**Proteins in ammonium sulfate precipitation fractions of Arabidopsis thaliana leaf extract**

A total protein extract from Arabidopsis thaliana leaves was split by adding ammonium sulfate stepwise to 40%, 60% and 80% saturation and collecting the protein that precipitated at each step. Salting out separates proteins by solubility, which depends on size, surface charge and hydrophobicity. Large assemblies tend to come out at lower salt, and small, highly soluble proteins need higher salt. The approach is meant to reduce sample complexity so that low-abundance leaf proteins are easier to detect by mass spectrometry.

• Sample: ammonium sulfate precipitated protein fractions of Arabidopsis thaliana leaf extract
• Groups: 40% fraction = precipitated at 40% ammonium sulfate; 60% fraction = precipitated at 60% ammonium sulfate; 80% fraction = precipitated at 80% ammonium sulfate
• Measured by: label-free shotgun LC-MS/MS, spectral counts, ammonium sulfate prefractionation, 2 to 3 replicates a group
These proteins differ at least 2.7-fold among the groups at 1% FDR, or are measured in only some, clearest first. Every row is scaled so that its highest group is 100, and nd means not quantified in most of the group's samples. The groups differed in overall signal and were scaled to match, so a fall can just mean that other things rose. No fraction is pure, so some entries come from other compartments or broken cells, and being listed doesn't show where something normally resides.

Gene	Protein	40% fraction	60% fraction	80% fraction
PDIL1-1	Protein disulfide isomerase-like 1-1	3	8	100
PDIL1-2	Protein disulfide isomerase-like 1-2	nd	4	100
CPN60B1	Chaperonin 60 subunit beta 1, chloroplastic	100	28	4
atpB	ATP synthase subunit beta, chloroplastic	100	11	3
GDPDL3	Glycerophosphodiester phosphodiesterase GDPDL3	nd	4	100
GDPDL1	Glycerophosphodiester phosphodiesterase GDPDL1	5	22	100
At1g04420	NAD(P)-linked oxidoreductase superfamily protein	5	60	100
LOS1	Elongation factor 2	100	43	6
CAT3	Catalase-3	100	15	5
At4g13360	3-hydroxyisobutyryl-CoA hydrolase-like protein 3, mitochondrial	nd	7	100
TIM	Triosephosphate isomerase, chloroplastic	17	10	100
At4g23670	AT4G23670 protein	13	11	100

Several large or oligomeric proteins peak in the 40% fraction: chloroplast chaperonin 60 beta, the beta subunit of chloroplast ATP synthase, catalase-3 and elongation factor 2. Protein disulfide isomerase-like proteins, glycerophosphodiester phosphodiesterases GDPDL1 and GDPDL3, and chloroplast triosephosphate isomerase peak in the 80% fraction. These fractions reflect solubility rather than where a protein sits in the cell, and the levels are spectral counts.